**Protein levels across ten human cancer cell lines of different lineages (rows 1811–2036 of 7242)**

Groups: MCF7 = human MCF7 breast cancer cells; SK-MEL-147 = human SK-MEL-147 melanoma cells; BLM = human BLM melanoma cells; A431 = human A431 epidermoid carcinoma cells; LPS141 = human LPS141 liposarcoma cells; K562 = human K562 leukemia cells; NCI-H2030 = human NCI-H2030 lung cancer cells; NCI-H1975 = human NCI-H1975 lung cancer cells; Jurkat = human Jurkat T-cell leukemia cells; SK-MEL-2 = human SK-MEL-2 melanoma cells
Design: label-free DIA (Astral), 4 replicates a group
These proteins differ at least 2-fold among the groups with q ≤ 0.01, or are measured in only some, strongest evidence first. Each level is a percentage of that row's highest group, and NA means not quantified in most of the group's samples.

Gene name	Accession	Protein name	MCF7	SK-MEL-147	BLM	A431	LPS141	K562	NCI-H2030	NCI-H1975	Jurkat	SK-MEL-2
CTNNAL1	Q9UBT7	Alpha-catulin	44	96	82	59	78	27	83	100	14	78
EPG5	Q9HCE0	Ectopic P granules protein 5 homolog	21	16	100	37	38	NA	20	69	27	69
DNAJC5	Q9H3Z4	DnaJ homolog subfamily C member 5	100	41	47	29	41	22	50	28	26	45
GNE	Q9Y223	Bifunctional UDP-N-acetylglucosamine 2-epimerase/N-acetylmannosamine kinase	NA	31	67	27	30	42	46	51	50	100
RCOR1	Q9UKL0	REST corepressor 1	100	35	39	33	39	71	63	41	57	29
ATF7IP	Q6VMQ6	Activating transcription factor 7-interacting protein 1	80	100	87	73	71	29	58	13	29	60
NRBP1	Q9UHY1	Nuclear receptor-binding protein	100	73	61	66	67	40	62	85	30	43
MYPN	Q86TC9	Myopalladin	NA	14	35	9	NA	NA	100	NA	NA	6
ENDOG	Q14249	Endonuclease G, mitochondrial	77	27	13	23	16	100	55	28	6	38
TOM1L1	O75674	TOM1-like protein 1	100	18	41	46	49	22	NA	18	27	44
KCTD14	Q9BQ13	BTB/POZ domain-containing protein KCTD14	NA	NA	8	NA	14	NA	NA	100	NA	NA
GHITM	Q9H3K2	Growth hormone-inducible transmembrane protein	42	30	25	55	47	100	38	61	30	50
MSI2	Q96DH6	RNA-binding protein Musashi homolog 2	92	38	28	42	73	60	24	27	67	100
TRAF6	Q9Y4K3	TNF receptor-associated factor 6	39	97	100	34	78	64	18	51	85	48
APPL1	Q9UKG1	DCC-interacting protein 13-alpha	42	58	37	65	52	26	72	98	100	81
CNOT6L	Q96LI5	CCR4-NOT transcription complex subunit 6-like	22	18	32	29	20	61	88	34	100	30
CBR4	Q8N4T8	3-oxoacyl-[acyl-carrier-protein] reductase	72	23	NA	29	13	100	42	26	76	23
SLC38A2	Q96QD8	Sodium-coupled neutral amino acid symporter 2	30	37	100	94	57	53	26	27	37	43
ZNF316	A6NFI3	Zinc finger protein 316	100	53	45	37	43	88	18	22	54	69
MICAL2	O94851	[F-actin]-monooxygenase MICAL2	11	38	70	37	100	42	NA	59	13	NA
UCK1	Q9HA47	Uridine-cytidine kinase 1	81	96	57	20	35	25	35	23	80	100
SAPCD2	Q86UD0	Suppressor APC domain-containing protein 2	100	45	89	41	36	15	15	53	35	23
SMARCC1	Q92922	SWI/SNF complex subunit SMARCC1	28	40	76	32	58	84	44	60	100	60
RUFY3	Q7L099	Protein RUFY3	23	23	56	20	24	100	22	23	79	34
BPGM	P07738	Bisphosphoglycerate mutase	21	39	30	42	79	91	80	96	69	100
SUGT1	Q9Y2Z0	Protein SGT1 homolog	62	79	61	32	53	57	70	42	100	33
ERBIN	Q96RT1	Erbin	40	100	46	49	66	32	71	63	25	44
PHYH	O14832	Phytanoyl-CoA dioxygenase, peroxisomal	55	12	20	47	22	NA	100	25	39	37
DIAPH1	O60610	Protein diaphanous homolog 1	39	34	42	50	34	98	43	36	100	38
RAB24	Q969Q5	Ras-related protein Rab-24	68	56	41	17	50	87	42	32	57	100
CNPY3	Q9BT09	Protein canopy homolog 3	60	24	28	100	41	25	42	39	45	61
CCDC117	Q8IWD4	Coiled-coil domain-containing protein 117	98	32	38	25	41	35	41	50	100	14
HJURP	Q8NCD3	Holliday junction recognition protein	23	35	100	28	54	45	54	28	78	61
NNT	Q13423	NAD(P) transhydrogenase, mitochondrial	62	100	32	73	56	93	NA	40	70	62
ZMYND8	Q9ULU4	MYND-type zinc finger-containing chromatin reader ZMYND8	100	81	33	58	53	79	49	60	26	71
PHKB	Q93100	Phosphorylase b kinase regulatory subunit beta	45	58	57	74	39	71	62	100	93	24
ZNF800	Q2TB10	Zinc finger protein 800	42	40	48	35	29	59	12	32	31	100
MCM3	P25205	DNA replication licensing factor MCM3	56	36	49	59	71	87	70	51	100	37
FNTA	P49354	Protein farnesyltransferase/geranylgeranyltransferase type-1 subunit alpha	19	99	63	97	62	71	70	74	100	67
TBC1D9B	Q66K14	TBC1 domain family member 9B	100	52	52	49	56	26	56	46	68	57
QSER1	Q2KHR3	Glutamine and serine-rich protein 1	27	100	68	54	47	27	32	73	24	46
TXLNG	Q9NUQ3	Gamma-taxilin	53	80	62	87	27	100	74	61	90	63
BCAS1	O75363	Breast carcinoma-amplified sequence 1	100	NA	NA	NA	NA	4	NA	NA	NA	NA
BPHL	Q86WA6	Serine hydrolase BPHL	69	21	23	21	22	26	100	79	67	43
COG3	Q96JB2	Conserved oligomeric Golgi complex subunit 3	100	46	38	45	42	29	33	16	36	38
CRLF3	Q8IUI8	Cytokine receptor-like factor 3	16	41	23	41	40	100	44	46	86	35
CLU	P10909	Clusterin	100	13	14	20	23	NA	80	29	NA	NA
MAP1S	Q66K74	Microtubule-associated protein 1S	27	62	36	44	59	49	100	46	15	58
C2CD2L	O14523	Phospholipid transfer protein C2CD2L	32	49	40	20	26	100	15	23	33	57
PALM	O75781	Paralemmin-1	67	NA	NA	NA	NA	18	100	8	NA	NA
RILPL1	Q5EBL4	RILP-like protein 1	70	37	100	80	28	62	56	99	NA	12
SETMAR	Q53H47	Histone-lysine N-methyltransferase SETMAR	59	94	79	22	46	94	24	64	100	46
ROCK2	O75116	Rho-associated protein kinase 2	40	63	40	53	82	43	100	48	36	63
OPA1	O60313	Dynamin-like GTPase OPA1, mitochondrial	97	51	83	83	58	88	54	100	36	64
SHROOM1	Q2M3G4	Protein Shroom1	NA	NA	84	51	60	100	22	83	NA	86
MTMR12	Q9C0I1	Myotubularin-related protein 12	59	54	38	59	19	50	63	100	32	27
POC1A	Q8NBT0	POC1 centriolar protein homolog A	33	48	95	47	61	13	77	85	100	56
ELAC2	Q9BQ52	Zinc phosphodiesterase ELAC protein 2	61	67	55	28	44	43	68	100	74	63
FMNL3	Q8IVF7	Formin-like protein 3	NA	100	47	33	66	28	13	33	NA	75
RNF181	Q9P0P0	E3 ubiquitin-protein ligase RNF181	40	48	100	65	52	77	61	73	99	24
B3GALNT1	O75752	UDP-GalNAc:beta-1,3-N-acetylgalactosaminyltransferase 1	100	7	NA	NA	8	NA	NA	18	NA	NA
TLN2	Q9Y4G6	Talin-2	26	61	24	26	100	NA	39	60	30	46
SMYD3	Q9H7B4	Histone-lysine N-methyltransferase SMYD3	58	52	41	42	49	54	20	24	100	53
AP1S1	P61966	AP-1 complex subunit sigma-1A	100	35	46	55	39	42	94	63	59	19
RUNX2	Q13950	Runt-related transcription factor 2	NA	65	44	42	100	NA	20	47	15	9
ADPRS	Q9NX46	ADP-ribosylhydrolase ARH3	56	38	79	61	60	58	47	46	28	100
EZH2	Q15910	Histone-lysine N-methyltransferase EZH2	27	51	42	44	19	100	32	57	93	44
PML	P29590	Protein PML	22	65	29	100	61	51	30	36	75	52
RAB4B	P61018	Ras-related protein Rab-4B	64	32	22	46	42	65	79	14	100	22
DYNLT3	P51808	Dynein light chain Tctex-type 3	62	57	28	16	38	9	47	98	NA	100
ITPR2	Q14571	Inositol 1,4,5-trisphosphate-gated calcium channel ITPR2	64	28	21	36	64	20	48	60	62	100
PUS7	Q96PZ0	Pseudouridylate synthase 7 homolog	52	36	47	62	29	100	62	70	55	41
NASP	P49321	Nuclear autoantigenic sperm protein	64	45	33	25	56	100	28	96	20	62
COASY	Q13057	Bifunctional coenzyme A synthase	38	27	41	100	35	75	53	35	44	76
GBF1	Q92538	Golgi-specific brefeldin A-resistance guanine nucleotide exchange factor 1	76	65	62	29	79	38	100	80	52	67
TRIM5	Q9C035	Tripartite motif-containing protein 5	9	54	50	76	43	28	100	35	25	31
ATR	Q13535	Serine/threonine-protein kinase ATR	27	39	64	84	52	34	37	100	42	52
RBM7	Q9Y580	RNA-binding protein 7	24	67	100	71	59	99	71	61	71	48
PPP1R12A	O14974	Protein phosphatase 1 regulatory subunit 12A	98	93	69	71	100	60	46	67	33	52
SGTB	Q96EQ0	Small glutamine-rich tetratricopeptide repeat-containing protein beta	NA	29	36	16	30	35	100	14	21	30
GOSR2	O14653	Golgi SNAP receptor complex member 2	79	75	57	25	94	85	48	52	72	100
AK1	P00568	Adenylate kinase isoenzyme 1	32	61	63	39	43	53	42	100	NA	44
C1orf174	Q8IYL3	UPF0688 protein C1orf174	33	52	100	47	43	11	36	25	38	43
TMEM14C	Q9P0S9	Transmembrane protein 14C	5	5	NA	26	4	100	7	9	NA	NA
UCHL5	Q9Y5K5	Ubiquitin carboxyl-terminal hydrolase isozyme L5	27	92	47	67	40	100	30	35	61	40
DICER1	Q9UPY3	Endoribonuclease Dicer	100	45	47	61	43	23	52	43	46	57
TSPAN14	Q8NG11	Tetraspanin-14	38	64	81	31	40	33	54	20	28	100
RHEB	Q15382	GTP-binding protein Rheb	39	52	64	72	46	57	55	80	29	100
LAMC2	Q13753	Laminin subunit gamma-2	NA	NA	NA	100	3	NA	NA	NA	NA	NA
CLDN11	O75508	Claudin-11	NA	NA	NA	100	NA	NA	NA	6	NA	NA
FNDC3A	Q9Y2H6	Fibronectin type-III domain-containing protein 3A	32	100	68	56	58	37	71	24	25	53
HSDL2	Q6YN16	Hydroxysteroid dehydrogenase-like protein 2	31	23	34	35	24	37	37	100	37	37
ENG	P17813	Endoglin	NA	52	86	NA	52	NA	NA	100	NA	13
PRUNE1	Q86TP1	Exopolyphosphatase PRUNE1	100	17	17	28	29	61	39	30	41	24
PPIL3	Q9H2H8	Peptidyl-prolyl cis-trans isomerase-like 3	77	95	64	17	56	35	84	45	56	100
ARAF	P10398	Serine/threonine-protein kinase A-Raf	100	44	40	72	27	69	25	98	44	39
RCC1L	Q96I51	RCC1-like G exchanging factor-like protein	56	47	54	35	39	82	60	75	27	100
ITCH	Q96J02	E3 ubiquitin-protein ligase Itchy homolog	32	46	74	100	54	27	98	63	50	45
LZIC	Q8WZA0	Protein LZIC	37	28	87	37	65	100	46	37	49	49
MCM5	P33992	DNA replication licensing factor MCM5	53	36	49	56	67	83	68	48	100	29
DUT	P33316	Deoxyuridine 5'-triphosphate nucleotidohydrolase, mitochondrial	45	69	62	83	76	80	36	35	100	63
DPM1	O60762	Dolichol-phosphate mannosyltransferase subunit 1	68	100	36	35	30	49	49	47	39	84
ATOX1	O00244	Copper transport protein ATOX1	44	43	42	29	19	12	23	20	13	100
PPP3R1	P63098	Calcineurin subunit B type 1	100	74	81	53	99	16	30	95	32	60
STK39	Q9UEW8	STE20/SPS1-related proline-alanine-rich protein kinase	49	47	40	30	30	NA	51	37	100	23
RBMS2	Q15434	RNA-binding motif, single-stranded-interacting protein 2	NA	45	30	37	67	NA	100	18	NA	17
PPM1H	Q9ULR3	Protein phosphatase 1H	75	NA	18	NA	20	73	23	16	100	31
XPNPEP3	Q9NQH7	Xaa-Pro aminopeptidase 3	51	23	33	37	38	18	53	49	29	100
GBP4	Q96PP9	Guanylate-binding protein 4	NA	NA	NA	100	11	NA	NA	NA	NA	8
ZNHIT2	Q9UHR6	Zinc finger HIT domain-containing protein 2	22	100	52	49	44	75	36	80	48	40
TDRKH	Q9Y2W6	Tudor and KH domain-containing protein	100	10	17	41	22	42	80	68	59	18
HIBADH	P31937	3-hydroxyisobutyrate dehydrogenase, mitochondrial	48	24	32	51	33	46	67	100	25	42
PABPC4	Q13310	Polyadenylate-binding protein 4	30	46	78	64	73	100	42	71	64	78
FAM120C	Q9NX05	Constitutive coactivator of PPAR-gamma-like protein 2	67	21	11	55	22	NA	47	100	30	31
SAAL1	Q96ER3	Protein SAAL1	17	76	100	42	54	33	28	65	61	63
STK32C	Q86UX6	Serine/threonine-protein kinase 32C	29	13	17	NA	17	NA	30	100	NA	19
ATP11A	P98196	Phospholipid-transporting ATPase IH	12	15	NA	11	23	16	100	14	12	15
C8orf82	Q6P1X6	UPF0598 protein C8orf82	100	25	18	19	13	30	71	35	43	21
HTRA2	O43464	Serine protease HTRA2, mitochondrial	55	28	24	37	67	100	36	38	29	70
FRG1	Q14331	Protein FRG1	26	80	62	47	70	66	34	48	100	67
RCC2	Q9P258	Protein RCC2	51	37	45	50	78	100	32	28	74	37
ABCE1	P61221	ATP-binding cassette sub-family E member 1	43	73	80	63	69	84	34	64	100	60
ALDH3B1	P43353	Aldehyde dehydrogenase family 3 member B1	NA	15	9	28	NA	NA	26	100	NA	NA
BLVRA	P53004	Biliverdin reductase A	79	38	41	35	35	84	100	62	69	35
HMGB1/HMGB1P1	P09429	High mobility group protein B1	91	73	54	60	58	65	61	31	100	39
GMPR	P36959	GMP reductase 1	12	NA	NA	NA	24	99	NA	NA	NA	100
ECHDC3	Q96DC8	Enoyl-CoA hydratase domain-containing protein 3, mitochondrial	NA	NA	NA	100	NA	11	NA	20	NA	15
CAMKK2	Q96RR4	Calcium/calmodulin-dependent protein kinase kinase 2	68	30	49	57	26	50	29	53	100	19
PODXL	O00592	Podocalyxin	73	30	100	36	58	NA	15	63	11	21
RANGAP1	P46060	Ran GTPase-activating protein 1	35	66	76	55	64	45	48	54	45	100
SSBP3	Q9BWW4	Single-stranded DNA-binding protein 3	31	26	17	16	46	100	14	29	64	NA
ZNF574	Q6ZN55	Zinc finger protein 574	58	56	100	43	57	83	31	20	48	36
ERO1A	Q96HE7	ERO1-like protein alpha	54	55	52	50	41	30	100	69	54	50
SELENOO	Q9BVL4	Protein adenylyltransferase SelO, mitochondrial	47	43	40	29	39	32	54	100	33	14
CEP55	Q53EZ4	Centrosomal protein of 55 kDa	34	34	42	68	33	20	100	96	49	34
JPT2	Q9H910	Jupiter microtubule associated homolog 2	94	47	55	69	100	70	44	41	40	27
CAMK1	Q14012	Calcium/calmodulin-dependent protein kinase type 1	25	88	12	NA	25	10	100	71	NA	11
TAGLN2	P37802	Transgelin-2	23	61	32	25	34	44	58	100	23	26
RNMT	O43148	mRNA cap guanine-N(7) methyltransferase	31	59	65	53	39	53	42	32	47	100
FAM91A1	Q658Y4	Protein FAM91A1	83	56	50	87	100	25	62	42	40	73
BIN3	Q9NQY0	Bridging integrator 3	43	100	88	55	45	25	94	54	36	40
ABHD16A	O95870	Phosphatidylserine lipase ABHD16A	100	39	18	34	42	91	89	43	59	38
ESYT1	Q9BSJ8	Extended synaptotagmin-1	96	58	49	58	47	100	38	57	34	49
AFAP1L2	Q8N4X5	Actin filament-associated protein 1-like 2	NA	NA	NA	100	11	NA	NA	13	NA	19
MKRN2	Q9H000	E3 ubiquitin-protein ligase makorin-2	38	66	59	43	100	81	27	73	82	32
TM7SF2	O76062	Delta(14)-sterol reductase TM7SF2	100	13	NA	11	NA	8	17	NA	33	NA
B3GALT6	Q96L58	Beta-1,3-galactosyltransferase 6	67	59	99	49	100	25	32	58	36	49
KIAA1143	Q96AT1	Uncharacterized protein KIAA1143	27	79	72	39	57	67	78	79	100	63
NSUN4	Q96CB9	5-cytosine rRNA methyltransferase NSUN4	71	44	59	28	47	100	27	47	64	91
ERC1	Q8IUD2	ELKS/Rab6-interacting/CAST family member 1	24	54	57	48	100	13	35	31	18	63
SPC24	Q8NBT2	Kinetochore protein Spc24	26	35	36	64	41	100	65	41	22	24
PSEN1	P49768	Presenilin-1	66	34	64	100	32	31	77	90	12	40
PPCDC	Q96CD2	Phosphopantothenoylcysteine decarboxylase	100	24	21	35	37	27	47	12	38	23
RPS27L	Q71UM5	Ribosomal protein eS27-like	53	70	24	26	100	59	27	20	21	69
PGAM5	Q96HS1	Serine/threonine-protein phosphatase PGAM5, mitochondrial	100	64	71	57	30	83	42	50	88	71
TFAM	Q00059	Transcription factor A, mitochondrial	29	42	75	48	28	100	44	51	36	47
UBL4A	P11441	Ubiquitin-like protein 4A	100	63	31	34	41	91	48	51	39	54
UHRF1	Q96T88	E3 ubiquitin-protein ligase UHRF1	44	72	60	75	100	30	61	71	73	36
PARP2	Q9UGN5	Poly [ADP-ribose] polymerase 2	50	87	30	39	68	35	100	49	47	36
TGFB1	P01137	Transforming growth factor beta-1 proprotein	27	25	61	44	55	98	100	27	36	16
STX18	Q9P2W9	Syntaxin-18	50	80	52	27	57	69	82	51	77	100
SMARCC2	Q8TAQ2	SWI/SNF complex subunit SMARCC2	90	65	44	63	50	100	53	30	59	59
AASS	Q9UDR5	Alpha-aminoadipic semialdehyde synthase, mitochondrial	NA	24	29	NA	37	NA	NA	25	11	100
LRRC20	Q8TCA0	Leucine-rich repeat-containing protein 20	52	23	32	37	100	22	34	15	59	22
PPIL2	Q13356	RING-type E3 ubiquitin-protein ligase PPIL2	31	42	30	30	30	100	33	30	31	27
MOCOS	Q96EN8	Molybdenum cofactor sulfurase	25	49	99	100	22	45	22	29	NA	53
LIG1	P18858	DNA ligase 1	51	61	55	51	46	55	53	27	100	53
LAD1	O00515	Ladinin-1	81	NA	NA	100	NA	NA	NA	NA	NA	9
M6PR	P20645	Cation-dependent mannose-6-phosphate receptor	47	87	51	50	53	42	49	35	31	100
WDR37	Q9Y2I8	WD repeat-containing protein 37	100	59	44	47	40	32	58	23	44	65
TIGAR	Q9NQ88	Fructose-2,6-bisphosphatase TIGAR	47	75	37	47	100	23	46	33	50	78
WIPF2	Q8TF74	WAS/WASL-interacting protein family member 2	53	18	41	100	15	31	83	55	13	37
SMG8	Q8ND04	Nonsense-mediated mRNA decay factor SMG8	100	38	52	57	73	31	43	29	32	41
EPB41L2	O43491	Band 4.1-like protein 2	33	26	58	NA	68	49	30	100	52	70
TLK2	Q86UE8	Serine/threonine-protein kinase tousled-like 2	100	23	32	35	41	36	17	15	46	26
CYP20A1	Q6UW02	Cytochrome P450 20A1	50	72	100	25	39	32	47	40	34	78
COPS7A	Q9UBW8	COP9 signalosome complex subunit 7a	98	54	76	89	93	41	70	100	26	66
PTAR1	Q7Z6K3	Protein prenyltransferase alpha subunit repeat-containing protein 1	39	88	30	39	75	21	35	64	54	100
MAPDA	Q6DHV7	N6-Methyl-AMP deaminase	13	19	30	28	33	100	49	22	26	50
ATP9A	O75110	Probable phospholipid-transporting ATPase IIA	100	11	11	18	11	NA	30	17	NA	NA
MTMR14	Q8NCE2	Phosphatidylinositol-3,5-bisphosphate 3-phosphatase MTMR14	83	36	35	16	44	45	26	47	49	100
PIMREG	Q9BSJ6	Protein PIMREG	28	19	58	22	60	26	100	86	20	30
DIP2B	Q9P265	Disco-interacting protein 2 homolog B	55	36	39	50	47	45	26	58	41	100
MAGEC2	Q9UBF1	Melanoma-associated antigen C2	NA	NA	NA	NA	6	17	NA	NA	NA	100
TOP2B	Q02880	DNA topoisomerase 2-beta	98	44	68	36	50	85	48	83	100	52
MTCL2	O94964	Microtubule cross-linking factor 2	50	53	89	55	35	39	70	100	22	60
DYRK1A	Q13627	Dual specificity tyrosine-phosphorylation-regulated kinase 1A	58	25	26	48	46	86	53	42	100	48
TRIM4	Q9C037	E3 ubiquitin-protein ligase TRIM4	81	37	39	62	20	100	62	91	61	29
RPAP1	Q9BWH6	RNA polymerase II-associated protein 1	34	50	37	94	96	100	55	52	95	89
L3HYPDH	Q96EM0	Trans-3-hydroxy-L-proline dehydratase	35	42	73	17	64	33	55	100	NA	66
CCDC50	Q8IVM0	Coiled-coil domain-containing protein 50	22	95	96	54	74	66	39	77	NA	100
STX7	O15400	Syntaxin-7	37	22	29	24	39	51	51	36	34	100
CMC4	P56277	Cx9C motif-containing protein 4	100	23	57	50	31	26	48	89	11	56
PPIG	Q13427	Peptidyl-prolyl cis-trans isomerase G	41	57	29	60	43	100	48	47	66	39
SYNC	Q9H7C4	Syncoilin	NA	6	21	NA	100	NA	NA	6	NA	NA
PIK3R2	O00459	Phosphatidylinositol 3-kinase regulatory subunit beta	58	58	27	40	30	62	35	100	21	30
SBDS	Q9Y3A5	Ribosome maturation protein SBDS	61	54	78	64	48	100	82	80	21	71
MOCS3	O95396	Adenylyltransferase and sulfurtransferase MOCS3	100	81	39	28	34	26	42	29	33	79
MRTFB	Q9ULH7	Myocardin-related transcription factor B	100	33	40	88	57	34	47	71	52	26
TRIM29	Q14134	Tripartite motif-containing protein 29	5	NA	NA	100	NA	NA	NA	NA	NA	NA
RPA1	P27694	Replication protein A 70 kDa DNA-binding subunit	56	44	77	44	58	36	64	55	100	53
STK3	Q13188	Serine/threonine-protein kinase 3	47	53	52	100	60	28	49	27	22	31
PPP1R2/PPP1R2B	P41236	Protein phosphatase inhibitor 2	88	41	55	100	66	79	28	58	40	53
EXO1	Q9UQ84	Exonuclease 1	13	23	20	21	19	36	100	30	38	43
KIF22	Q14807	Kinesin-like protein KIF22	52	46	53	52	48	100	72	29	62	65
NHSL1	Q5SYE7	NHS-like protein 1	27	16	18	50	36	NA	100	15	NA	64
PPID	Q08752	Peptidyl-prolyl cis-trans isomerase D	36	81	47	73	59	100	41	49	86	93
DENND4C	Q5VZ89	DENN domain-containing protein 4C	100	26	53	71	40	60	71	43	50	93
USP3	Q9Y6I4	Ubiquitin carboxyl-terminal hydrolase 3	44	88	53	72	65	100	26	44	75	56
TRAP1	Q12931	Heat shock protein 75 kDa, mitochondrial	75	34	58	51	34	100	57	60	46	62
CLDN4	O14493	Claudin-4	100	32	NA	49	NA	NA	NA	8	NA	NA
SLC25A11	Q02978	Mitochondrial 2-oxoglutarate/malate carrier protein	100	59	60	33	80	59	96	89	86	70
ATP13A3	Q9H7F0	Polyamine-transporting ATPase 13A3	22	43	33	100	43	24	27	51	27	36
NDRG2	Q9UN36	Protein NDRG2	36	16	NA	66	38	100	35	20	48	42
SPIN1	Q9Y657	Spindlin-1	61	100	79	35	77	19	53	59	68	43
PSPH	P78330	Phosphoserine phosphatase	23	39	37	100	74	98	39	31	63	54
PYGM	P11217	Glycogen phosphorylase, muscle form	41	39	16	10	51	7	28	47	15	100
RAB31	Q13636	Ras-related protein Rab-31	25	36	NA	29	82	100	61	63	NA	17
CENPF	P49454	Centromere protein F	26	53	93	49	75	76	89	100	74	98
CPSF3	Q9UKF6	Cleavage and polyadenylation specificity factor subunit 3	50	68	26	65	60	82	100	43	72	81
TYMP	P19971	Thymidine phosphorylase	NA	NA	NA	13	NA	NA	100	12	NA	NA
EZR	P15311	Ezrin	42	28	47	100	41	52	40	31	36	41
ELOVL1	Q9BW60	Very long chain fatty acid elongase 1	55	100	95	71	57	35	80	81	13	58
LPCAT3	Q6P1A2	Lysophospholipid acyltransferase 5	59	22	40	59	100	29	67	79	46	26
PSME2	Q9UL46	Proteasome activator complex subunit 2	97	47	36	94	50	31	100	78	98	61
WDR45B	Q5MNZ6	WD repeat domain phosphoinositide-interacting protein 3	54	50	50	58	100	24	29	33	32	63